Proteome of mouse CD4+ T cells overexpressing FOXK1 or carrying an empty vector, resting and after CD3/CD28 activation (rows 1–345 of 2073)

Primary mouse CD4+ T cells were transduced with a vector carrying Foxk1 or with an empty control vector. They were then left unstimulated or activated through CD3 and CD28 for 24 or 48 hours. FOXK1 is a forkhead-family transcription factor known to control metabolic programmes such as glycolysis and autophagy. Stimulating CD3 with CD28 mimics antigen recognition plus co-stimulation.

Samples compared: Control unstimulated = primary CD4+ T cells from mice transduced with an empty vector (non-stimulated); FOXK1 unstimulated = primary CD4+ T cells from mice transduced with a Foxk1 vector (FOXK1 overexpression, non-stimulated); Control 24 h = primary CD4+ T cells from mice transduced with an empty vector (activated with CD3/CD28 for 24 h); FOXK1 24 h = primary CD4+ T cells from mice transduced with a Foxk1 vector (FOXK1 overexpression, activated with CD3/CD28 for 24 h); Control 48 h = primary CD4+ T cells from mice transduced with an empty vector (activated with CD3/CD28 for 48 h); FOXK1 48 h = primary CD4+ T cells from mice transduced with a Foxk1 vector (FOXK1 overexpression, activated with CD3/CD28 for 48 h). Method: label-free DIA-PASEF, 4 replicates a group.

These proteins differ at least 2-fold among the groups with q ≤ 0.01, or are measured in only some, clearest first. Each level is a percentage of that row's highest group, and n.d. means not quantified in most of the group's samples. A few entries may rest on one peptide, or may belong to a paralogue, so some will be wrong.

gene	Control unstimulated	FOXK1 unstimulated	Control 24 h	FOXK1 24 h	Control 48 h	FOXK1 48 h
Gzmc	4	6	18	17	100	76
Gzma	3	3	22	14	100	42
Pdcd4	100	62	16	10	11	9
Prf1	3	2	24	30	100	61
Ccl1	3	3	47	100	41	59
Foxk1	8	99	7	76	5	100
Tnfrsf9	5	5	58	69	91	100
Tnfrsf8	5	7	21	27	100	95
Mt3	6	6	12	27	100	85
Sell	100	54	8	6	7	n.d.
Cdkn1a	7	10	78	94	100	95
Tnfsf11	8	9	100	85	71	49
Epsti1	43	100	7	15	8	13
Scin	8	8	15	25	51	100
Lgals3	10	12	63	35	100	34
Nfkbid	7	8	100	67	62	44
Cd80	10	15	29	57	43	100
Penk	6	3	57	72	98	100
Cdkn1b	100	73	16	11	14	10
Ifng	5	5	51	97	53	100
Crabp2	13	12	34	100	32	90
Cd69	8	8	100	47	60	31
Hmgcr	11	14	56	79	94	100
Gstt1	9	18	25	72	34	100
Marcks	10	22	42	76	49	100
Tnfsf8	n.d.	10	100	80	88	60
Gzme	n.d.	n.d.	8	4	100	31
Runx2	6	15	37	73	65	100
Cd74	10	10	35	50	100	83
Il2ra	24	15	51	42	100	75
Lta	6	3	61	100	47	69
Stmn1	100	82	29	21	18	10
Lag3	18	12	63	53	100	60
Alcam	13	26	64	84	86	100
Irf8	18	14	100	79	41	34
Gimap7	100	66	50	28	31	19
Cd83	n.d.	7	100	63	94	44
Ahr	7	9	77	100	65	71
Timm17a	10	14	74	88	100	98
Ccl4	n.d.	3	82	43	100	29
Add3	100	72	41	29	21	16
Il16	98	100	43	46	22	32
Ifitm3	13	12	21	22	100	80
Plek	16	16	61	50	100	96
Selenbp1	86	100	34	37	19	18
Rasgrp2	94	100	30	28	13	18
Slc38a2	15	13	51	56	99	100
Aen	13	13	74	81	83	100
Tax1bp1	25	20	49	45	100	67
Atf3	n.d.	10	61	56	67	100
Ccl9	n.d.	n.d.	22	6	100	15
Irf4	24	24	97	100	92	99
Slc39a4	12	27	26	69	35	100
Slc16a6	n.d.	6	43	51	100	95
Cpox	19	25	43	67	73	100
Il12rb1	13	17	82	100	98	95
Rasa3	100	86	32	25	20	18
Ripor2	94	100	16	11	9	9
Tnfrsf4	17	16	56	82	54	100
Zbp1	64	100	27	52	15	48
Sp100	100	71	46	27	29	19
Rai14	21	21	50	73	75	100
Dusp3	13	14	32	38	93	100
Gimap4	100	69	51	31	33	22
Mdm2	6	11	46	53	77	100
Alas1	10	13	32	38	100	94
Samhd1	100	80	51	39	30	25
Add1	100	77	44	33	26	23
Tmsb10	100	84	21	19	19	9
Ifi203	100	83	47	32	27	19
Cyria	61	100	27	39	16	45
Lsp1	100	69	50	35	25	21
Nek6	13	21	76	100	87	98
Crmp1	100	66	46	31	27	20
Akap1	25	20	65	60	100	89
Cox17	13	14	72	71	83	100
Kbtbd11	100	77	40	27	20	21
Agpat4	26	23	52	66	72	100
Pyhin1	68	100	38	50	19	23
Pdcd1	21	28	72	80	100	72
Dapl1	100	62	9	n.d.	n.d.	n.d.
Slfn1	79	100	41	49	21	37
Itgb7	98	100	40	30	32	25
Ece1	20	16	84	93	99	100
Ms4a4b	100	66	56	30	36	17
Fkbp11	19	17	48	34	100	58
Arhgef18	100	69	27	19	15	12
Tnfrsf10b	n.d.	10	36	59	55	100
Rgs1	23	20	90	70	100	74
Ulbp1	15	24	33	63	60	100
Metap2	30	25	83	100	91	100
Rassf2	100	92	45	37	28	25
Larp4	26	27	86	100	98	99
Pmm1	23	19	59	56	100	77
Ttc39c	13	21	26	49	43	100
Sptbn1	100	73	48	35	37	29
Plod3	25	24	62	68	93	100
Lad1	24	26	96	100	66	91
Cytip	100	81	34	23	40	29
Akr1c18	26	21	41	43	100	63
Ptger4	12	19	50	67	75	100
Bst2	24	50	67	96	93	100
Pdlim1	87	100	39	49	27	34
Sesn2	13	23	53	74	62	100
Arhgap4	100	94	41	39	26	29
B3GNT2	16	24	69	71	100	78
Atp1b1	30	100	31	92	18	43
Ell2	15	17	59	80	71	100
Sema7a	22	13	82	100	92	90
Rrn3	22	23	86	91	100	100
Cirbp	100	97	38	36	19	22
Tgfb1	25	28	72	84	97	100
Fn1	100	44	10	7	8	8
Ndfip1	18	13	47	44	100	73
Stmn2	100	79	31	27	23	13
Ccm2	100	98	44	40	26	31
Phlda3	22	20	66	85	69	100
Hemgn	100	65	36	26	28	20
Dgka	100	88	39	29	30	33
Il24	n.d.	n.d.	28	22	100	74
Serinc1	21	23	46	57	90	100
Myo1e	25	20	57	34	100	47
Espn	100	99	28	29	15	19
Pim1	27	13	100	69	77	56
Arhgap15	100	77	47	34	33	29
Tcf7	100	96	38	26	24	14
Ccnd2	34	19	100	97	94	85
Paat	19	27	63	91	81	100
Sun2	100	60	86	40	61	27
Nmes1	22	29	19	41	29	100
Egr2	16	11	100	92	72	70
Prxl2a	27	26	42	25	100	38
Pros1	31	26	79	70	100	71
Klf13	100	78	40	34	33	28
Clec2d	100	94	48	36	42	26
Clptm1	31	35	72	80	91	100
Ikzf3	100	74	50	36	34	25
Fgb	100	51	20	11	14	9
Mndal	100	78	70	45	40	26
Gimap6	100	47	37	22	35	18
Serpine2	26	29	46	53	92	100
Gzmb	22	18	65	41	100	53
Rin3	78	100	31	46	27	46
Junb	24	19	86	86	100	79
Cemip2	23	38	31	73	34	100
Tnfsf4	20	11	59	79	81	100
Shtn1	n.d.	14	44	68	67	100
Gramd1b	32	27	100	94	94	71
Ifrd1	23	33	41	89	60	100
Ttc38	100	80	36	31	26	24
Tecpr1	100	68	47	32	32	26
Ccr8	17	16	99	73	100	70
Dap	94	100	25	35	18	21
Ube2s	28	45	70	100	73	95
Tfrc	30	24	84	76	100	73
S100a13	100	70	40	30	37	19
Aldoc	93	100	36	42	26	33
Nfil3	24	21	61	39	100	56
Elovl1	21	28	44	63	69	100
Sptan1	100	74	52	41	42	33
Impa2	95	100	40	36	27	21
Vwa5a	100	82	53	44	35	31
Zfand5	21	32	59	87	73	100
Impact	28	23	69	64	100	83
Slc4a7	27	41	63	70	100	100
Dhx33	33	32	86	84	100	79
Trex1	27	30	65	73	71	100
Skap1	100	74	46	29	24	17
Actn1	96	100	51	59	32	43
Fga	100	49	21	13	15	10
Ablim1	96	100	36	35	31	29
Nt5dc3	30	32	80	76	100	94
Ube2h	100	75	43	41	35	27
Acyp1	85	100	40	51	26	25
Gvin1	100	91	49	50	33	44
Mgat5	19	25	42	65	61	100
Notch2	32	39	74	97	76	100
Usp36	33	31	86	86	100	98
Rilpl2	28	27	100	65	97	45
Ets1	93	100	35	35	33	29
Slc39a14	19	19	48	56	93	100
Notch1	29	36	78	95	91	100
Slc2a6	24	20	70	65	100	91
Tp53	27	31	74	71	99	100
Fhl2	35	17	94	96	100	92
Stk10	100	92	48	45	37	39
Hp1bp3	100	83	63	46	40	33
Ebi3	12	15	24	44	39	100
Cth	21	21	34	73	38	100
Eno3	78	100	42	52	33	42
Polr1a	38	36	89	88	100	94
Rgs10	96	100	40	43	23	32
Nop53	31	30	78	90	100	89
Relb	27	32	62	100	60	97
Tspan31	19	26	35	56	63	100
Selenos	22	29	49	79	64	100
Tgm2	90	100	40	43	34	46
Jakmip1	100	91	46	35	34	26
Pycard	94	100	37	46	31	40
Zfp36l1	24	21	100	61	65	53
Aamdc	100	96	38	30	23	23
Lef1	100	77	46	33	40	30
Limd2	88	100	42	48	32	50
Acss2	100	77	43	30	27	22
Kdm6b	23	27	93	100	58	59
Il2rb	41	27	36	48	80	100
Nr4a3	25	29	100	98	50	79
Sntb1	94	100	47	46	22	31
Adam8	n.d.	15	31	28	100	67
Itga6	98	100	51	50	34	36
Cnp	100	80	54	39	44	36
Stra6	n.d.	n.d.	n.d.	36	9	100
Acss1	100	61	74	36	51	30
Cpeb4	18	20	30	64	52	100
Cish	15	17	89	100	75	81
Stk17b	100	88	40	31	28	23
Mki67	90	100	41	46	35	43
Nusap1	75	100	42	55	30	44
St6galnac4	26	25	97	98	99	100
Lilrb4a	n.d.	10	58	20	100	34
Sdcbp2	58	66	21	37	29	100
Tmem41b	24	29	52	64	79	100
Foxo1	67	100	29	37	26	38
Mov10	100	77	53	39	35	38
Igfbp2	89	100	43	25	32	21
Slc25a30	14	22	57	49	100	54
Il12rb2	23	21	41	33	100	82
Cmpk2	100	68	46	35	30	18
Ndrg2	100	90	43	37	28	31
Kif21b	100	85	48	37	33	31
Gbp8	100	75	43	41	37	21
Slc25a32	30	34	82	82	98	100
Farp1	28	39	67	80	74	100
Sh2d3c	100	86	50	42	47	31
Tmem245	27	31	62	79	89	100
Ddb2	94	100	46	43	35	34
Cd27	100	68	54	28	52	32
Sash3	94	100	38	45	36	44
Atp6ap1	30	43	67	87	74	100
P2rx7	100	93	46	36	28	23
Eea1	37	37	100	100	84	90
Ftsj3	36	34	79	94	94	100
Tnfaip8l2	100	69	38	31	27	20
Plin3	100	86	53	45	49	36
Ifitm1	n.d.	18	32	23	100	60
Grap2	100	85	46	41	35	33
Fam241a	20	27	48	76	67	100
Plaat3	100	77	62	43	56	31
Elk4	100	75	42	30	24	21
Chsy1	26	31	71	75	100	92
Tmem242	18	32	97	95	100	77
Aldh2	100	68	83	42	71	36
Polr1b	41	36	90	91	100	97
Fosl2	26	23	61	62	76	100
Xcl1	9	n.d.	100	49	59	21
P3h1	27	30	59	72	80	100
Gk	33	37	56	49	100	84
Lta4h	100	81	51	44	38	29
Pdcd1lg2	n.d.	n.d.	9	12	40	100
Eif4ebp2	100	85	34	31	24	20
Cyp1a1	n.d.	n.d.	80	100	33	32
Park7	98	100	51	50	38	43
Smad3	74	100	40	64	31	61
Rigi	100	94	53	46	37	42
Il5	n.d.	n.d.	16	33	52	100
Lpxn	63	41	51	33	100	53
Scpep1	100	74	32	27	24	24
Tmem120a	24	29	43	64	73	100
Oas3	100	85	41	30	38	29
Grpel2	20	19	83	64	100	70
Pgm1	98	100	42	43	39	39
Gtse1	35	48	82	100	67	91
Fpgs	29	31	85	79	100	80
Ipcef1	100	72	53	38	29	28
Card11	100	97	38	42	35	41
Glrx	100	89	40	40	30	38
Rgn	31	22	58	42	100	67
Bin2	100	92	57	48	45	39
Lgals3bp	100	75	63	37	82	42
Cd40lg	25	27	100	65	69	48
Nherf1	100	88	41	43	29	33
Tmsb15l	100	94	37	40	21	26
Rbm19	42	42	87	93	100	95
Gstt3	25	27	44	71	63	100
Tmem70	34	32	90	76	100	92
Ecd	37	42	75	87	86	100
Eeig1	100	90	28	30	30	33
Piezo1	28	30	51	68	70	100
Cyp11a1	38	26	48	40	100	71
Art2b	100	100	18	27	n.d.	n.d.
Smpdl3b	29	26	37	47	69	100
Gem	n.d.	n.d.	33	16	100	31
Pten	48	100	35	48	24	45
Nucks1	100	82	37	23	18	17
Ifitm2	22	26	39	29	100	71
Nedd4	38	44	57	61	100	94
Ctps2	100	93	57	50	39	38
Cers6	23	36	55	63	86	100
Tmem59	30	26	46	38	100	74
Gas2l3	28	46	45	92	44	100
Iqgap2	100	97	51	47	50	40
Poglut2	36	32	63	53	100	64
Fgg	100	57	19	12	18	18
Vrk3	100	88	59	51	43	37
Ifit1	55	100	29	39	19	48
Nsa2	40	42	88	92	100	100
Tnfrsf1b	29	25	40	70	70	100
Ntaq1	100	96	46	47	28	30
Ergic1	37	41	70	74	84	100
Elmo2	37	63	45	77	57	100
Pgs1	35	35	65	67	99	100
Itm2c	27	24	48	43	100	81
Nfkb2	38	40	78	100	61	100
Cxcr3	78	100	45	56	24	34
Mpp1	77	100	42	60	33	70
Uxs1	33	39	67	71	100	90
Uba7	96	100	53	49	38	37
Csrp1	100	76	55	43	45	35
Ncs1	38	34	94	89	100	83
Jaml	35	22	100	51	63	30
Ube2j1	34	37	83	92	93	100
Fdps	100	89	46	42	44	41
Gimap9	100	62	58	35	36	24
Abcc1	43	39	77	73	100	88
Dnajc9	100	93	49	43	34	29
Mfn1	39	36	76	87	100	91
Cotl1	100	80	43	38	30	32
Stx11	36	36	67	87	88	100
Kctd5	32	42	82	97	91	100
Rnf19a	21	17	100	50	94	66
Ccdc86	42	45	82	100	87	90
Msh2	100	86	64	47	54	40
Tnfrsf18	29	32	38	58	56	100
Cyld	97	100	45	41	49	37
Grsf1	36	38	76	74	100	84
Cluh	38	42	84	98	100	97
Dnajb3	11	17	25	38	67	100
Hdac7	100	90	52	52	34	40
Cbr1	93	100	52	48	42	40
Tmem71	91	100	39	30	26	28
Cd82	28	33	66	100	69	92
Sytl2	69	100	19	25	28	35
Marchf5	39	41	85	78	100	82
Stk4	100	83	54	48	42	43
Aurka	36	52	55	94	68	100

FOXK1 is high in all three overexpressing groups and low in the controls, as the design requires. Activation follows the expected course. L-selectin, CD27 and the cell-cycle brake p27 (Cdkn1b) are highest in resting cells, CD69 peaks at 24 h, and cytotoxic effectors (granzymes A, C and E, perforin) and CD30 are highest at 48 h. At 48 h, granzymes and perforin are lower with FOXK1 overexpression than in the matched control.